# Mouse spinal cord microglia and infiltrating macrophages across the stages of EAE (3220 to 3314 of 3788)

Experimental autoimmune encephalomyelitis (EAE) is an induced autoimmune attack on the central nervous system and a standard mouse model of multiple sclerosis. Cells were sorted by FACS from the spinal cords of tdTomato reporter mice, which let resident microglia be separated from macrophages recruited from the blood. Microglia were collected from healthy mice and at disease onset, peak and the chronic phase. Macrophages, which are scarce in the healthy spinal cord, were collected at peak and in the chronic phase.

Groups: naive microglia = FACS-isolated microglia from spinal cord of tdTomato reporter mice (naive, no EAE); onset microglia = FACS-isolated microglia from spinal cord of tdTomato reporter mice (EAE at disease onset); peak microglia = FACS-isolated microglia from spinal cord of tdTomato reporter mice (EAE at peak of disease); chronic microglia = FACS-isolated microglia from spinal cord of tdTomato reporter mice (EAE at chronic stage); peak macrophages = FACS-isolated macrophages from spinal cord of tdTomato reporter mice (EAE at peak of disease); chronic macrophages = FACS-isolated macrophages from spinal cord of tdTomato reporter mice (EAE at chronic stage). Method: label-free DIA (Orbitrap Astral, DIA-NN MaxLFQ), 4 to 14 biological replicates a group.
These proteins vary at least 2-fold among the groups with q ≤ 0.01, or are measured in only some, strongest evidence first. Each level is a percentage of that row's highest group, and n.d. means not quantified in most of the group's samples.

* Tpcn2, Two pore channel protein 2 [Q8BWC0]: naive microglia = 43, onset microglia = 48, peak microglia = 100, chronic microglia = 56, peak macrophages = 85, chronic macrophages = 60
* Pdlim7, PDZ and LIM domain protein 7 [Q3TJD7]: naive microglia = n.d., onset microglia = n.d., peak microglia = 36, chronic microglia = n.d., peak macrophages = 100, chronic macrophages = 48
* Nqo2, Ribosyldihydronicotinamide dehydrogenase [quinone] [Q9JI75]: naive microglia = 44, onset microglia = 43, peak microglia = 53, chronic microglia = 54, peak macrophages = 100, chronic macrophages = 72
* Ndufb2, NADH dehydrogenase [ubiquinone] 1 beta subcomplex subunit 2, mitochondrial [Q9CPU2]: naive microglia = 81, onset microglia = 100, peak microglia = 71, chronic microglia = 85, peak macrophages = 44, chronic macrophages = 54
* Acaa1a, 3-ketoacyl-CoA thiolase A, peroxisomal [Q921H8]: naive microglia = 43, onset microglia = 52, peak microglia = 80, chronic microglia = 61, peak macrophages = 100, chronic macrophages = 57
* Rexo2, Oligoribonuclease, mitochondrial [Q9D8S4]: naive microglia = 42, onset microglia = 42, peak microglia = 69, chronic microglia = 65, peak macrophages = 100, chronic macrophages = 49
* Sesn2, Sestrin-2 [P58043]: naive microglia = n.d., onset microglia = n.d., peak microglia = 56, chronic microglia = 44, peak macrophages = 84, chronic macrophages = 100
* Acvrl1, Activin receptor type-1-like [Q61288]: naive microglia = 54, onset microglia = 42, peak microglia = 72, chronic microglia = 62, peak macrophages = 100, chronic macrophages = 83
* Srp9, Signal recognition particle 9 kDa protein [P49962]: naive microglia = 56, onset microglia = 51, peak microglia = 71, chronic microglia = 69, peak macrophages = 100, chronic macrophages = 43
* Elf1, ETS-related transcription factor Elf-1 [Q60775]: naive microglia = 66, onset microglia = 70, peak microglia = 41, chronic microglia = 44, peak macrophages = 100, chronic macrophages = 79
* Dnajb1, DnaJ homolog subfamily B member 1 [Q9QYJ3]: naive microglia = 47, onset microglia = 55, peak microglia = 77, chronic microglia = 66, peak macrophages = 100, chronic macrophages = 56
* Naca, Nascent polypeptide-associated complex subunit alpha, muscle-specific form [P70670]: naive microglia = 58, onset microglia = 42, peak microglia = 100, chronic microglia = 65, peak macrophages = 70, chronic macrophages = 80
* Llgl2, LLGL scribble cell polarity complex component 2 [Q3TJ91]: naive microglia = n.d., onset microglia = n.d., peak microglia = 48, chronic microglia = n.d., peak macrophages = 100, chronic macrophages = 94
* Pbdc1, Protein PBDC1 [Q9D0B6]: naive microglia = 43, onset microglia = 33, peak microglia = 82, chronic microglia = 78, peak macrophages = 100, chronic macrophages = 51
* Yipf5, Protein YIPF5 [Q9EQQ2]: naive microglia = 86, onset microglia = 76, peak microglia = 46, chronic microglia = 41, peak macrophages = 37, chronic macrophages = 100
* Tcf12, Transcription factor 12 [Q61286]: naive microglia = 100, onset microglia = 81, peak microglia = 39, chronic microglia = 37, peak macrophages = n.d., chronic macrophages = n.d.
* Clock, Circadian locomoter output cycles protein kaput [O08785]: naive microglia = 58, onset microglia = 100, peak microglia = 45, chronic microglia = 65, peak macrophages = 39, chronic macrophages = 46
* Smad2, Mothers against decapentaplegic homolog 2 [Q62432]: naive microglia = 98, onset microglia = 100, peak microglia = 58, chronic microglia = 48, peak macrophages = 52, chronic macrophages = 66
* Mif4gd, MIF4G domain-containing protein [Q3UBZ5]: naive microglia = 40, onset microglia = 51, peak microglia = 60, chronic microglia = 57, peak macrophages = 100, chronic macrophages = 55
* Aftph, Aftiphilin [Q80WT5]: naive microglia = 54, onset microglia = 47, peak microglia = 86, chronic microglia = 52, peak macrophages = 100, chronic macrophages = 89
* Uvssa, UV-stimulated scaffold protein A [Q9D479]: naive microglia = 87, onset microglia = 100, peak microglia = 47, chronic microglia = 69, peak macrophages = 49, chronic macrophages = 57
* Rpe, Ribulose-phosphate 3-epimerase [Q8VEE0]: naive microglia = 32, onset microglia = 38, peak microglia = 37, chronic microglia = 55, peak macrophages = 100, chronic macrophages = 38
* Itpa, Inosine triphosphate pyrophosphatase [Q9D892]: naive microglia = 43, onset microglia = 49, peak microglia = 54, chronic microglia = 68, peak macrophages = 100, chronic macrophages = 59
* Lrch4, Leucine-rich repeat and calponin homology domain-containing protein 4 [Q921G6]: naive microglia = 51, onset microglia = 38, peak microglia = 50, chronic microglia = 55, peak macrophages = 100, chronic macrophages = 66
* Foxp4, Forkhead box protein P4 [Q9DBY0]: naive microglia = n.d., onset microglia = n.d., peak microglia = 35, chronic microglia = n.d., peak macrophages = 100, chronic macrophages = n.d.
* Babam1, BRISC and BRCA1-A complex member 1 [Q3UI43]: naive microglia = 48, onset microglia = 64, peak microglia = 78, chronic microglia = 73, peak macrophages = 100, chronic macrophages = 75
* Epn1, Epsin-1 [Q80VP1]: naive microglia = 87, onset microglia = 83, peak microglia = 77, chronic microglia = 100, peak macrophages = 73, chronic macrophages = 46
* Snrpb, Small nuclear ribonucleoprotein-associated protein B [P27048]: naive microglia = 78, onset microglia = 100, peak microglia = 64, chronic microglia = 54, peak macrophages = 44, chronic macrophages = 57
* Aldh2, Aldehyde dehydrogenase, mitochondrial [P47738]: naive microglia = 62, onset microglia = 50, peak microglia = 64, chronic microglia = 82, peak macrophages = 100, chronic macrophages = 97
* Gngt2, Guanine nucleotide-binding protein G(I)/G(S)/G(O) subunit gamma-T2 [Q61017]: naive microglia = 100, onset microglia = 74, peak microglia = 47, chronic microglia = 54, peak macrophages = 30, chronic macrophages = n.d.
* Prmt1, Protein arginine N-methyltransferase 1 [Q9JIF0]: naive microglia = 95, onset microglia = 100, peak microglia = 64, chronic microglia = 72, peak macrophages = 48, chronic macrophages = 79
* Lrrc47, Leucine-rich repeat-containing protein 47 [Q505F5]: naive microglia = 50, onset microglia = 47, peak microglia = 66, chronic microglia = 77, peak macrophages = 100, chronic macrophages = 64
* Sco2, Protein SCO2 homolog, mitochondrial [Q8VCL2]: naive microglia = 49, onset microglia = 45, peak microglia = 100, chronic microglia = 92, peak macrophages = 86, chronic macrophages = 64
* Micu3, Calcium uptake protein 3, mitochondrial [Q9CTY5]: naive microglia = 92, onset microglia = 88, peak microglia = 100, chronic microglia = 74, peak macrophages = 34, chronic macrophages = n.d.
* Map1lc3b, Microtubule-associated protein 1 light chain 3 beta [Q9CQV6]: naive microglia = 45, onset microglia = 48, peak microglia = 61, chronic microglia = 49, peak macrophages = 100, chronic macrophages = 61
* Glmp, Glycosylated lysosomal membrane protein [Q9JHJ3]: naive microglia = 61, onset microglia = 69, peak microglia = 70, chronic microglia = 100, peak macrophages = 42, chronic macrophages = 62
* Slfn8, Schlafen family member 8 [B1ARD8]: naive microglia = 51, onset microglia = 46, peak microglia = 100, chronic microglia = 67, peak macrophages = 98, chronic macrophages = 77
* Birc3, Baculoviral IAP repeat-containing protein 3 [O08863]: naive microglia = n.d., onset microglia = n.d., peak microglia = 49, chronic microglia = 42, peak macrophages = 73, chronic macrophages = 100
* Sap30l, Histone deacetylase complex subunit SAP30L [Q5SQF8]: naive microglia = 96, onset microglia = 92, peak microglia = n.d., chronic microglia = 100, peak macrophages = 44, chronic macrophages = n.d.
* Ctdspl2, CTD small phosphatase-like protein 2 [Q8BG15]: naive microglia = 88, onset microglia = 100, peak microglia = 55, chronic microglia = 47, peak macrophages = 67, chronic macrophages = 73
* Sephs1, Selenide, water dikinase 1 [Q8BH69]: naive microglia = 80, onset microglia = 97, peak microglia = 67, chronic microglia = 100, peak macrophages = 87, chronic macrophages = 43
* Dad1, Dolichyl-diphosphooligosaccharide--protein glycosyltransferase subunit DAD1 [P61804]: naive microglia = 96, onset microglia = 100, peak microglia = 60, chronic microglia = 82, peak macrophages = 46, chronic macrophages = 95
* Camta2, Calmodulin-binding transcription activator 2 [Q80Y50]: naive microglia = 41, onset microglia = n.d., peak microglia = 63, chronic microglia = 52, peak macrophages = 100, chronic macrophages = 86
* Rpl21, Large ribosomal subunit protein eL21 [O09167]: naive microglia = 59, onset microglia = 62, peak microglia = 100, chronic microglia = 78, peak macrophages = 85, chronic macrophages = 48
* Zcchc17, Zinc finger CCHC domain-containing protein 17 [Q9ESX4]: naive microglia = 100, onset microglia = 73, peak microglia = 65, chronic microglia = 70, peak macrophages = 51, chronic macrophages = 50
* Aasdh, Beta-alanine-activating enzyme [Q80WC9]: naive microglia = 100, onset microglia = 87, peak microglia = 62, chronic microglia = 98, peak macrophages = 49, chronic macrophages = 80
* Hnrnpa1, Heterogeneous nuclear ribonucleoprotein A1 [P49312]: naive microglia = 78, onset microglia = 100, peak microglia = 77, chronic microglia = 70, peak macrophages = 60, chronic macrophages = 50
* Aspa, Aspartoacylase [Q8R3P0]: naive microglia = n.d., onset microglia = n.d., peak microglia = 62, chronic microglia = 100, peak macrophages = 39, chronic macrophages = n.d.
* Utp4, U3 small nucleolar RNA-associated protein 4 homolog [Q8R2N2]: naive microglia = 80, onset microglia = 100, peak microglia = 86, chronic microglia = 82, peak macrophages = 50, chronic macrophages = 65
* Slc16a1, Monocarboxylate transporter 1 [P53986]: naive microglia = 38, onset microglia = 34, peak microglia = 42, chronic microglia = 54, peak macrophages = 100, chronic macrophages = 55
* Emilin2, EMILIN-2 [Q8K482]: naive microglia = n.d., onset microglia = n.d., peak microglia = 39, chronic microglia = n.d., peak macrophages = 100, chronic macrophages = 75
* Tacc1, Transforming acidic coiled-coil-containing protein 1 [Q6Y685]: naive microglia = 62, onset microglia = 56, peak microglia = 100, chronic microglia = 70, peak macrophages = 69, chronic macrophages = 50
* Polr1f, DNA-directed RNA polymerase I subunit RPA43 [Q78WZ7]: naive microglia = 81, onset microglia = 100, peak microglia = 71, chronic microglia = 66, peak macrophages = 46, chronic macrophages = 58
* Furin, Furin [P23188]: naive microglia = n.d., onset microglia = n.d., peak microglia = 60, chronic microglia = 40, peak macrophages = 100, chronic macrophages = 58
* Sf1, Splicing factor 1 [Q64213]: naive microglia = 82, onset microglia = 100, peak microglia = 56, chronic microglia = 62, peak macrophages = 61, chronic macrophages = 50
* Snupn, Snurportin-1 [Q80W37]: naive microglia = 45, onset microglia = 50, peak microglia = 76, chronic microglia = 65, peak macrophages = 91, chronic macrophages = 100
* Fzd7, Frizzled-7 [Q61090]: naive microglia = 42, onset microglia = 46, peak microglia = 66, chronic microglia = 55, peak macrophages = 100, chronic macrophages = 98
* St8sia6, Alpha-2,8-sialyltransferase 8F [Q8K4T1]: naive microglia = 100, onset microglia = n.d., peak microglia = n.d., chronic microglia = 35, peak macrophages = n.d., chronic macrophages = 63
* Ier2, Immediate early response gene 2 protein [P17950]: naive microglia = n.d., onset microglia = n.d., peak microglia = n.d., chronic microglia = 29, peak macrophages = 100, chronic macrophages = n.d.
* Asah2, Neutral ceramidase [Q9JHE3]: naive microglia = 58, onset microglia = 48, peak microglia = 100, chronic microglia = 86, peak macrophages = 42, chronic macrophages = n.d.
* Jade3, Protein Jade-3 [Q6IE82]: naive microglia = 100, onset microglia = 85, peak microglia = 77, chronic microglia = 48, peak macrophages = 54, chronic macrophages = n.d.
* Chchd2, Coiled-coil-helix-coiled-coil-helix domain-containing protein 2 [Q9D1L0]: naive microglia = 67, onset microglia = 97, peak microglia = 52, chronic microglia = 40, peak macrophages = 100, chronic macrophages = 73
* Mbnl1, Muscleblind-like protein 1 [Q9JKP5]: naive microglia = 97, onset microglia = 100, peak microglia = 54, chronic microglia = 64, peak macrophages = 42, chronic macrophages = 53
* Lyrm4, LYR motif-containing protein 4 [Q8K215]: naive microglia = 65, onset microglia = 61, peak microglia = 91, chronic microglia = 100, peak macrophages = 81, chronic macrophages = 49
* F3, Tissue factor [P20352]: naive microglia = 78, onset microglia = 57, peak microglia = 100, chronic microglia = 66, peak macrophages = 36, chronic macrophages = n.d.
* Garnl3, GTPase-activating Rap/Ran-GAP domain-like protein 3 [Q3V0G7]: naive microglia = 100, onset microglia = 51, peak microglia = 49, chronic microglia = 57, peak macrophages = n.d., chronic macrophages = n.d.
* Eef2kmt, Protein-lysine N-methyltransferase EEF2KMT [Q3UZW7]: naive microglia = 46, onset microglia = 54, peak microglia = 100, chronic microglia = 62, peak macrophages = 94, chronic macrophages = 85
* Rbpms, RNA-binding protein with multiple splicing [Q9WVB0]: naive microglia = 41, onset microglia = 37, peak microglia = 68, chronic microglia = 54, peak macrophages = 100, chronic macrophages = 75
* Dnmbp, Dynamin-binding protein [Q6TXD4]: naive microglia = 55, onset microglia = 47, peak microglia = 62, chronic microglia = 64, peak macrophages = 72, chronic macrophages = 100
* Alg8, Dolichyl pyrophosphate Glc1Man9GlcNAc2 alpha-1,3-glucosyltransferase [Q6P8H8]: naive microglia = 55, onset microglia = 43, peak microglia = 100, chronic microglia = 97, peak macrophages = 77, chronic macrophages = 54
* Yipf1, Protein YIPF1 [Q91VU1]: naive microglia = 57, onset microglia = 40, peak microglia = 100, chronic microglia = 77, peak macrophages = 53, chronic macrophages = 46
* Pnkp, Bifunctional polynucleotide phosphatase/kinase [Q9JLV6]: naive microglia = 74, onset microglia = 100, peak microglia = 47, chronic microglia = 59, peak macrophages = 68, chronic macrophages = 74
* Eif2ak2, Interferon-induced, double-stranded RNA-activated protein kinase [Q03963]: naive microglia = 41, onset microglia = 46, peak microglia = 100, chronic microglia = 53, peak macrophages = 64, chronic macrophages = 58
* Cdkn1b, Cyclin-dependent kinase inhibitor 1B [P46414]: naive microglia = 70, onset microglia = 83, peak microglia = 44, chronic microglia = 67, peak macrophages = 100, chronic macrophages = 63
* Pdlim1, PDZ and LIM domain protein 1 [O70400]: naive microglia = n.d., onset microglia = n.d., peak microglia = 37, chronic microglia = n.d., peak macrophages = 100, chronic macrophages = 59
* Ahdc1, Transcription factor Gibbin [Q6PAL7]: naive microglia = 100, onset microglia = 66, peak microglia = 50, chronic microglia = 40, peak macrophages = n.d., chronic macrophages = n.d.
* Tmem176a, Transmembrane protein 176A [Q9DCS1]: naive microglia = 44, onset microglia = 61, peak microglia = 39, chronic microglia = 41, peak macrophages = 55, chronic macrophages = 100
* Strbp, Spermatid perinuclear RNA-binding protein [Q91WM1]: naive microglia = 100, onset microglia = 81, peak microglia = 42, chronic microglia = 63, peak macrophages = 61, chronic macrophages = 89
* Nrp2, Neuropilin-2 [O35375]: naive microglia = n.d., onset microglia = n.d., peak microglia = 50, chronic microglia = 45, peak macrophages = 100, chronic macrophages = 61
* Haspin, Serine/threonine-protein kinase haspin [Q9Z0R0]: naive microglia = 35, onset microglia = 40, peak microglia = 100, chronic microglia = 38, peak macrophages = 59, chronic macrophages = 45
* Rpl27, Large ribosomal subunit protein eL27 [P61358]: naive microglia = 57, onset microglia = 57, peak microglia = 100, chronic microglia = 76, peak macrophages = 77, chronic macrophages = 49
* Cd177, CD177 antigen [Q8R2S8]: naive microglia = n.d., onset microglia = n.d., peak microglia = 24, chronic microglia = n.d., peak macrophages = 75, chronic macrophages = 100
* Derpc, Decreased expression in renal and prostate cancer protein [P0CG14]: naive microglia = 100, onset microglia = 73, peak microglia = n.d., chronic microglia = 38, peak macrophages = 35, chronic macrophages = 39
* Scai, Protein SCAI [Q8C8N2]: naive microglia = 100, onset microglia = 45, peak microglia = 56, chronic microglia = 88, peak macrophages = 44, chronic macrophages = 50
* Tarbp2, RISC-loading complex subunit TARBP2 [P97473]: naive microglia = 50, onset microglia = 46, peak microglia = 67, chronic microglia = 53, peak macrophages = 100, chronic macrophages = 91
* Chd6, Chromodomain-helicase-DNA-binding protein 6 [A3KFM7]: naive microglia = 100, onset microglia = 88, peak microglia = 51, chronic microglia = 87, peak macrophages = 42, chronic macrophages = n.d.
* Trir, Telomerase RNA component interacting RNase [Q9D735]: naive microglia = 68, onset microglia = 70, peak microglia = 71, chronic microglia = 97, peak macrophages = 100, chronic macrophages = 47
* Ttc1, Tetratricopeptide repeat protein 1 [Q91Z38]: naive microglia = 59, onset microglia = 52, peak microglia = 100, chronic microglia = 91, peak macrophages = 100, chronic macrophages = 48
* Ctss, Cathepsin S [O70370]: naive microglia = 58, onset microglia = 78, peak microglia = 86, chronic microglia = 100, peak macrophages = 45, chronic macrophages = 43
* Mtco1, Cytochrome c oxidase subunit 1 [P00397]: naive microglia = 43, onset microglia = 51, peak microglia = 61, chronic microglia = 100, peak macrophages = 71, chronic macrophages = 54
* Hspa12a, Heat shock 70 kDa protein 12A [Q8K0U4]: naive microglia = 80, onset microglia = 74, peak microglia = 62, chronic microglia = 100, peak macrophages = 42, chronic macrophages = 45
* Zdhhc18, Palmitoyltransferase ZDHHC18 [Q5Y5T2]: naive microglia = 46, onset microglia = 52, peak microglia = 55, chronic microglia = 51, peak macrophages = 79, chronic macrophages = 100
* Abcc3, ATP-binding cassette sub-family C member 3 [B2RX12]: naive microglia = 100, onset microglia = 96, peak microglia = 72, chronic microglia = 87, peak macrophages = 49, chronic macrophages = 46
* Srpk3, SRSF protein kinase 3 [Q9Z0G2]: naive microglia = 100, onset microglia = 88, peak microglia = 30, chronic microglia = 56, peak macrophages = n.d., chronic macrophages = n.d.
* Lamp5, Lysosome-associated membrane glycoprotein 5 [Q9D387]: naive microglia = 100, onset microglia = 95, peak microglia = 87, chronic microglia = 92, peak macrophages = 39, chronic macrophages = 41